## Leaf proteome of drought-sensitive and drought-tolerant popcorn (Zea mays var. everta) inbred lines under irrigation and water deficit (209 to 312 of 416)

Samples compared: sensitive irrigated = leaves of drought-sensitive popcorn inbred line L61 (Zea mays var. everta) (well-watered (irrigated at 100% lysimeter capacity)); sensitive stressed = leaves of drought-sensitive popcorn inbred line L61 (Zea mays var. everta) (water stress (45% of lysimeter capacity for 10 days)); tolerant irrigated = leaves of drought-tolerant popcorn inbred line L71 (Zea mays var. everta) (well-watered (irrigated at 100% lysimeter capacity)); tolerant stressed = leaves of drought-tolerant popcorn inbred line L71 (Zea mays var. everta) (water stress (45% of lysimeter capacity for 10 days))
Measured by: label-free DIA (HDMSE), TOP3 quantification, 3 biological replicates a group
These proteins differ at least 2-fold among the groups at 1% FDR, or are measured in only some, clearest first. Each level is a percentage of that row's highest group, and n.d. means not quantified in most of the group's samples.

Carboxypeptidase (LOC100279978) [B6TQW0]: sensitive irrigated = 100, sensitive stressed = 72, tolerant irrigated = 37, tolerant stressed = 30; Starch synthase, chloroplastic/amyloplastic (LOC100125638) [B8A2L4]: sensitive irrigated = 72, sensitive stressed = 28, tolerant irrigated = 100, tolerant stressed = 65; 5-methyltetrahydropteroyltriglutamate--homocysteine methyltransferase 1 (ZEAMMB73_Zm00001d031128) [A0A1D6KGM6]: sensitive irrigated = 96, sensitive stressed = 100, tolerant irrigated = 38, tolerant stressed = 42; 50S ribosomal protein L18 chloroplastic (ZEAMMB73_Zm00001d034724) [A0A1D6LAC2]: sensitive irrigated = 96, sensitive stressed = 28, tolerant irrigated = 100, tolerant stressed = 88; 60S ribosomal protein L9-1 (ZEAMMB73_Zm00001d045577) [K7W7M7]: sensitive irrigated = 31, sensitive stressed = 71, tolerant irrigated = 82, tolerant stressed = 100; Peroxidase (LOC100280077) [B8A1T1]: sensitive irrigated = 43, sensitive stressed = 23, tolerant irrigated = 100, tolerant stressed = 44; Annexin (ZEAMMB73_Zm00001d018090) [A0A1D6HKP7]: sensitive irrigated = 47, sensitive stressed = 26, tolerant irrigated = 100, tolerant stressed = 74; Putative aldo-keto reductase 4 (LOC100273138) [B4FT62]: sensitive irrigated = 47, sensitive stressed = 37, tolerant irrigated = 99, tolerant stressed = 100; 30S ribosomal protein S13 chloroplastic (ZEAMMB73_Zm00001d033665) [A0A1D6L1G4]: sensitive irrigated = 100, sensitive stressed = 27, tolerant irrigated = 96, tolerant stressed = 63; Tyrosine aminotransferase (ZEAMMB73_Zm00001d053107) [A0A1D6QM76]: sensitive irrigated = 34, sensitive stressed = 50, tolerant irrigated = 84, tolerant stressed = 100; RmlC-like cupins superfamily protein (ZEAMMB73_Zm00001d003552) [A0A1D6E9S6]: sensitive irrigated = 36, sensitive stressed = 54, tolerant irrigated = 93, tolerant stressed = 100; 50S ribosomal protein L15 chloroplastic (LOC100273366) [B4FUZ9]: sensitive irrigated = 100, sensitive stressed = 31, tolerant irrigated = 86, tolerant stressed = 92; Peroxidase (ZEAMMB73_Zm00001d014341) [B4FKV6]: sensitive irrigated = 49, sensitive stressed = 100, tolerant irrigated = 30, tolerant stressed = 28; S-adenosyl-L-methionine-dependent methyltransferase superfamily protein (LOC100193465) [B4FF45]: sensitive irrigated = 46, sensitive stressed = 23, tolerant irrigated = 99, tolerant stressed = 100; NADP-dependent malic enzyme, chloroplastic (MAOC): sensitive irrigated = 37, sensitive stressed = 42, tolerant irrigated = 59, tolerant stressed = 100; Calmodulin protein 2, touch-induced (ZEAMMB73_Zm00001d008573) [K7UU06]: sensitive irrigated = 100, sensitive stressed = 47, tolerant irrigated = 31, tolerant stressed = 36; Putative carboxylesterase 15 (LOC107522038) [A0A1D6F9W9]: sensitive irrigated = 48, sensitive stressed = 35, tolerant irrigated = 100, tolerant stressed = 81; Subtilisin-like protease SBT5.3 (LOC103626827) [A0A1D6H400]: sensitive irrigated = 100, sensitive stressed = 32, tolerant irrigated = 72, tolerant stressed = 59; Haloacid dehalogenase-like hydrolase domain-containing protein Sgpp (ZEAMMB73_Zm00001d030009) [A0A1D6K8X4]: sensitive irrigated = 37, sensitive stressed = 100, tolerant irrigated = 84, tolerant stressed = 100; 40S ribosomal protein S15 (LOC100216869) [B6SII7]: sensitive irrigated = 85, sensitive stressed = 25, tolerant irrigated = 84, tolerant stressed = 100; Adenylosuccinate synthetase, chloroplastic (LOC100193051) [A0A1D6L0I4]: sensitive irrigated = 40, sensitive stressed = 41, tolerant irrigated = 97, tolerant stressed = 100; Peroxidase (ZEAMMB73_Zm00001d046184) [K7VH58]: sensitive irrigated = 89, sensitive stressed = 35, tolerant irrigated = 100, tolerant stressed = 98; Oxygen-evolving enhancer protein 3-2, chloroplastic (PSBQ2): sensitive irrigated = 100, sensitive stressed = 37, tolerant irrigated = 53, tolerant stressed = 53; Secretory protein (LOC100283021) [B6TDW7]: sensitive irrigated = 52, sensitive stressed = 22, tolerant irrigated = 100, tolerant stressed = 98; Ferredoxin-thioredoxin reductase, variable chain (FTRV): sensitive irrigated = 76, sensitive stressed = 30, tolerant irrigated = 94, tolerant stressed = 100; Heat shock 70 kDa protein (ZEAMMB73_Zm00001d012420) [A0A1D6G8N5]: sensitive irrigated = 57, sensitive stressed = 100, tolerant irrigated = 42, tolerant stressed = 77; Nodulin-related protein 1 (LOC100278648) [B4G1V7]: sensitive irrigated = 100, sensitive stressed = 23, tolerant irrigated = 63, tolerant stressed = 69; Threonine synthase (LOC100283397) [B6THZ8]: sensitive irrigated = 33, sensitive stressed = 69, tolerant irrigated = 64, tolerant stressed = 100; Adenylate kinase (ZEAMMB73_Zm00001d016303) [A0A1D6H6N6]: sensitive irrigated = 100, sensitive stressed = 93, tolerant irrigated = 43, tolerant stressed = 46.
Small nuclear ribonucleoprotein Sm D1 (LOC100286216) [B6UG22]: sensitive irrigated = 100, sensitive stressed = 34, tolerant irrigated = 38, tolerant stressed = 48; Protein phosphatase (PP2C28) [B6U2F2]: sensitive irrigated = 48, sensitive stressed = 38, tolerant irrigated = 81, tolerant stressed = 100; 60S ribosomal protein L13a-1 (LOC100283655) [C0HFM4]: sensitive irrigated = 74, sensitive stressed = 28, tolerant irrigated = 100, tolerant stressed = 57; Putative 14-3-3 protein (ZEAMMB73_Zm00001d031688) [A0A1D6KKP0]: sensitive irrigated = 88, sensitive stressed = 61, tolerant irrigated = 33, tolerant stressed = 100; Beta-D-xylosidase 4 (LOC100279996) [K7TSU4]: sensitive irrigated = 63, sensitive stressed = 100, tolerant irrigated = 45, tolerant stressed = 33; Chlorophyll a-b binding protein, chloroplastic (LOC100274453) [B4G143]: sensitive irrigated = 100, sensitive stressed = 69, tolerant irrigated = 88, tolerant stressed = 27; Plasma membrane ATPase (ZEAMMB73_Zm00001d002006) [A0A1D6DVJ7]: sensitive irrigated = 44, sensitive stressed = 71, tolerant irrigated = 39, tolerant stressed = 100; Putative subtilase family protein (ZEAMMB73_Zm00001d010179) [A0A1D6FPN2]: sensitive irrigated = 35, sensitive stressed = 41, tolerant irrigated = 100, tolerant stressed = 61; PLAT domain-containing protein 3 (ZEAMMB73_Zm00001d003457) [C4J9R0]: sensitive irrigated = 100, sensitive stressed = 77, tolerant irrigated = 61, tolerant stressed = 41; E1 ubiquitin-activating enzyme (ZEAMMB73_Zm00001d023222) [A0A1D6IQN8]: sensitive irrigated = 59, sensitive stressed = 100, tolerant irrigated = 43, tolerant stressed = 45; Carotenoid 910(9'10')-cleavage dioxygenase 1 (ZEAMMB73_Zm00001d048373) [A0A1D6PJP5]: sensitive irrigated = 100, sensitive stressed = 39, tolerant irrigated = 68, tolerant stressed = 52; GroES-like zinc-binding alcohol dehydrogenase family protein (LOC103630457) [A0A1D6JJP0]: sensitive irrigated = 99, sensitive stressed = 100, tolerant irrigated = 40, tolerant stressed = 37; Hydrolase, carbon-nitrogen family (LOC100282130) [B6TKZ3]: sensitive irrigated = 33, sensitive stressed = 48, tolerant irrigated = 100, tolerant stressed = 90; Photosystem II D2 protein (PSBD): sensitive irrigated = 37, sensitive stressed = 56, tolerant irrigated = 93, tolerant stressed = 100; Peroxidase (ZEAMMB73_Zm00001d020808) [A0A1D6I6C2]: sensitive irrigated = 100, sensitive stressed = 80, tolerant irrigated = 57, tolerant stressed = 36; 60S ribosomal protein L5-1 homolog a (LOC103650892) [A0A1D6N4X3]: sensitive irrigated = 100, sensitive stressed = 28, tolerant irrigated = 75, tolerant stressed = 63; Adenine nucleotide alpha hydrolase-like superfamily protein (LOC100282113) [B6T3Q3]: sensitive irrigated = 30, sensitive stressed = 100, tolerant irrigated = 29, tolerant stressed = 32; Aldolase-type TIM barrel family protein (ZEAMMB73_Zm00001d031267) [B4F8B4]: sensitive irrigated = 50, sensitive stressed = 100, tolerant irrigated = 36, tolerant stressed = 43; Heat shock protein 90-2 (ZEAMMB73_Zm00001d031332) [A0A1D6KID1]: sensitive irrigated = 31, sensitive stressed = 72, tolerant irrigated = 77, tolerant stressed = 100; 4-(cytidine-5'-diphospho)-2-C-methyl-D-erythritol kinase (LOC100282760) [B6TB55]: sensitive irrigated = 47, sensitive stressed = 44, tolerant irrigated = 86, tolerant stressed = 100; Peptidase M1 family protein (ZEAMMB73_Zm00001d031891) [A0A1D6KM09]: sensitive irrigated = 70, sensitive stressed = 100, tolerant irrigated = 73, tolerant stressed = 36; Phosphoenolpyruvate carboxykinase (ATP) (ZEAMMB73_Zm00001d028471) [A0A1D6JWH6]: sensitive irrigated = 37, sensitive stressed = 60, tolerant irrigated = 100, tolerant stressed = 93; 60S ribosomal protein L7-2 (ZEAMMB73_Zm00001d030114) [A0A1D6KA25]: sensitive irrigated = 100, sensitive stressed = 29, tolerant irrigated = 78, tolerant stressed = 82; Putative acetylornithine/succinylornithine aminotransferase family protein (LOC103629163) [A0A1D6LGE4]: sensitive irrigated = 32, sensitive stressed = 29, tolerant irrigated = 67, tolerant stressed = 100; Carboxypeptidase (ZEAMMB73_Zm00001d049922) [A0A1D6PYQ7]: sensitive irrigated = 100, sensitive stressed = 99, tolerant irrigated = 54, tolerant stressed = 41; Putative chaperone clbp family protein (LOC100193235) [K7VD78]: sensitive irrigated = 39, sensitive stressed = 100, tolerant irrigated = 29, tolerant stressed = 63; Extracellular ribonuclease LE (ZEAMMB73_Zm00001d022630) [B6SSH9]: sensitive irrigated = n.d., sensitive stressed = n.d., tolerant irrigated = 100, tolerant stressed = 46; L-ascorbate peroxidase (ZEAMMB73_Zm00001d038867) [A0A1D6MBH1]: sensitive irrigated = 100, sensitive stressed = 60, tolerant irrigated = 44, tolerant stressed = 73; 40S ribosomal protein S14 (LOC100192550) [B4FBS3]: sensitive irrigated = 100, sensitive stressed = 39, tolerant irrigated = 79, tolerant stressed = 88.
Copper transporter (LOC103632817) [A0A1D6I596]: sensitive irrigated = 59, sensitive stressed = 100, tolerant irrigated = 38, tolerant stressed = 36; Cysteine proteinases superfamily protein (LOC100281886) [B4FS65]: sensitive irrigated = 48, sensitive stressed = 36, tolerant irrigated = 100, tolerant stressed = 63; 40S ribosomal protein S23-2 (ZEAMMB73_Zm00001d012978) [B4FMD3]: sensitive irrigated = 77, sensitive stressed = 34, tolerant irrigated = 100, tolerant stressed = 64; 60S ribosomal protein L5-1 homolog b (ZEAMMB73_Zm00001d012161) [K7VA99]: sensitive irrigated = 76, sensitive stressed = 31, tolerant irrigated = 100, tolerant stressed = 94; Phosphoenolpyruvate carboxylase 1 (CAPP1): sensitive irrigated = 100, sensitive stressed = 53, tolerant irrigated = 56, tolerant stressed = 35; 50S ribosomal protein L23, chloroplastic (RK23): sensitive irrigated = 98, sensitive stressed = 39, tolerant irrigated = 100, tolerant stressed = 84; Hsp70-Hsp90 organizing protein 3 (ZEAMMB73_Zm00001d017401) [A0A1D6HEP2]: sensitive irrigated = 40, sensitive stressed = 40, tolerant irrigated = 100, tolerant stressed = 90; Uncharacterized protein (A0A1X7YIG0): sensitive irrigated = 41, sensitive stressed = 100, tolerant irrigated = 66, tolerant stressed = 82; Natterin-4 (ZEAMMB73_Zm00001d004342) [A0A1D6EEW2]: sensitive irrigated = 73, sensitive stressed = 100, tolerant irrigated = 33, tolerant stressed = 35; Purple acid phosphatase (LOC100217141) [A0A1D6EVQ6]: sensitive irrigated = 100, sensitive stressed = 68, tolerant irrigated = 65, tolerant stressed = 35; Heat shock 70 kDa protein 9 mitochondrial (ZEAMMB73_Zm00001d006036) [C4JBB8]: sensitive irrigated = 44, sensitive stressed = 95, tolerant irrigated = 46, tolerant stressed = 100; Adenosine kinase (LOC103646212) [A0A1D6E5Z5]: sensitive irrigated = 100, sensitive stressed = 86, tolerant irrigated = 35, tolerant stressed = 49; Cysteine synthase (ZEAMMB73_Zm00001d040235) [A0A1D6MPD2]: sensitive irrigated = 100, sensitive stressed = 82, tolerant irrigated = 39, tolerant stressed = 50; Isoflavone reductase homolog IRL (IFRH): sensitive irrigated = 100, sensitive stressed = 71, tolerant irrigated = 36, tolerant stressed = 52; Photosynthetic NDH subunit of subcomplex B 2 chloroplastic (LOC100278292) [B4FWG2]: sensitive irrigated = 47, sensitive stressed = 54, tolerant irrigated = 100, tolerant stressed = 89; Isocitrate dehydrogenase (ZEAMMB73_Zm00001d050967) [A0A1D6Q462]: sensitive irrigated = 82, sensitive stressed = 100, tolerant irrigated = 40, tolerant stressed = 49; Regulator of chromosome condensation2 (LOC100273233) [B4FTT2]: sensitive irrigated = 37, sensitive stressed = 68, tolerant irrigated = 100, tolerant stressed = 87; Chaperonin CPN60-2, mitochondrial (CH62): sensitive irrigated = 42, sensitive stressed = 65, tolerant irrigated = 100, tolerant stressed = 68; 60S ribosomal protein L14-1 (ZEAMMB73_Zm00001d021445) [A0A1D6IB46]: sensitive irrigated = 100, sensitive stressed = 35, tolerant irrigated = 100, tolerant stressed = 91; Hydroxymethylglutaryl-CoA lyase (ZEAMMB73_Zm00001d008271) [A0A1D6FBC8]: sensitive irrigated = 69, sensitive stressed = 100, tolerant irrigated = 43, tolerant stressed = 40; Ferredoxin-dependent glutamate synthase, chloroplastic (GLTB): sensitive irrigated = 44, sensitive stressed = 70, tolerant irrigated = 79, tolerant stressed = 100; Myb-like domain-containing protein (ZEAMMB73_Zm00001d013777) [A0A1D6GM13]: sensitive irrigated = 85, sensitive stressed = 100, tolerant irrigated = 68, tolerant stressed = 36; 60S ribosomal protein L28-1 (ZEAMMB73_Zm00001d038865) [A0A1D6MBF3]: sensitive irrigated = 88, sensitive stressed = 34, tolerant irrigated = 90, tolerant stressed = 100; Thioredoxin M-type (LOC100284385) [B4FV29]: sensitive irrigated = 100, sensitive stressed = 77, tolerant irrigated = 53, tolerant stressed = 47; Heme-binding-like protein chloroplastic (LOC100281259) [C0PF34]: sensitive irrigated = 100, sensitive stressed = 69, tolerant irrigated = 44, tolerant stressed = 37; Triosephosphate isomerase cytosolic (ZEAMMB73_Zm00001d030216) [A0A1D6KAX1]: sensitive irrigated = 51, sensitive stressed = 87, tolerant irrigated = 39, tolerant stressed = 100; Peroxidase (LOC100273479) [B4FVT1]: sensitive irrigated = 100, sensitive stressed = 37, tolerant irrigated = 91, tolerant stressed = 91; Uncharacterized protein (A0A1X7YIH8): sensitive irrigated = 45, sensitive stressed = 100, tolerant irrigated = 63, tolerant stressed = 90; Putative quinone-oxidoreductase homolog chloroplastic (ZEAMMB73_Zm00001d025166) [A0A1D6J5A6]: sensitive irrigated = 75, sensitive stressed = 100, tolerant irrigated = 44, tolerant stressed = 47.
HB transcription factor (LOC103634821) [K7VAE7]: sensitive irrigated = 100, sensitive stressed = 83, tolerant irrigated = 51, tolerant stressed = 45; Presequence protease 2 chloroplastic/mitochondrial (ZEAMMB73_Zm00001d018145) [A0A1D6HL34]: sensitive irrigated = 42, sensitive stressed = 72, tolerant irrigated = 97, tolerant stressed = 100; Clavaminate synthase-like protein (LOC100272718) [B6SI84]: sensitive irrigated = 94, sensitive stressed = 100, tolerant irrigated = 49, tolerant stressed = 47; Guanosine nucleotide diphosphate dissociation inhibitor (ZEAMMB73_Zm00001d005498) [A0A1D6ENE8]: sensitive irrigated = 100, sensitive stressed = 81, tolerant irrigated = 48, tolerant stressed = 39; Isocitrate dehydrogenase (LOC542698) [B4FID6]: sensitive irrigated = 100, sensitive stressed = 43, tolerant irrigated = 81, tolerant stressed = 50; Late embryogenesis abundant protein group 2 (ZEAMMB73_Zm00001d034807) [A0A1D6LBH9]: sensitive irrigated = 48, sensitive stressed = 40, tolerant irrigated = 99, tolerant stressed = 100; Peroxidase (LOC100283865) [K7V8K5]: sensitive irrigated = 100, sensitive stressed = 40, tolerant irrigated = 67, tolerant stressed = 65; 6,7-dimethyl-8-ribityllumazine synthase (LOC100283301) [B6TGS8]: sensitive irrigated = 69, sensitive stressed = 100, tolerant irrigated = 49, tolerant stressed = 37; Chaperonin 60 subunit beta 2 chloroplastic (ZEAMMB73_Zm00001d053279) [A0A1D6QNK1]: sensitive irrigated = 50, sensitive stressed = 100, tolerant irrigated = 38, tolerant stressed = 63; 3-dehydroquinate synthase chloroplastic (ZEAMMB73_Zm00001d006242) [A0A1D6EU25]: sensitive irrigated = 100, sensitive stressed = 80, tolerant irrigated = 48, tolerant stressed = 39; Aminopeptidase (LOC103627107) [A0A1D6H703]: sensitive irrigated = 82, sensitive stressed = 100, tolerant irrigated = 45, tolerant stressed = 65; Alba DNA/RNA-binding protein (LOC100275297) [C0PAS9]: sensitive irrigated = 55, sensitive stressed = 100, tolerant irrigated = 62, tolerant stressed = 39; Chloroplast protein HCF243 (ZEAMMB73_Zm00001d028915) [A0A1D6K0S2]: sensitive irrigated = 40, sensitive stressed = 77, tolerant irrigated = 100, tolerant stressed = 78; RING-H2 finger protein ATL3 (ZEAMMB73_Zm00001d039374) [A0A1D6MFZ9]: sensitive irrigated = 100, sensitive stressed = 72, tolerant irrigated = 46, tolerant stressed = 44; NADP-dependent glyceraldehyde-3-phosphate dehydrogenase (GAPN): sensitive irrigated = 63, sensitive stressed = 53, tolerant irrigated = 100, tolerant stressed = 43; Putative ribosomal protein S4 (RPS4A) family protein (ZEAMMB73_Zm00001d009343) [A0A1D6FIZ7]: sensitive irrigated = 36, sensitive stressed = 62, tolerant irrigated = 100, tolerant stressed = 88; Porin1 (LOC542412) [K7VJ77]: sensitive irrigated = 54, sensitive stressed = 45, tolerant irrigated = 90, tolerant stressed = 100.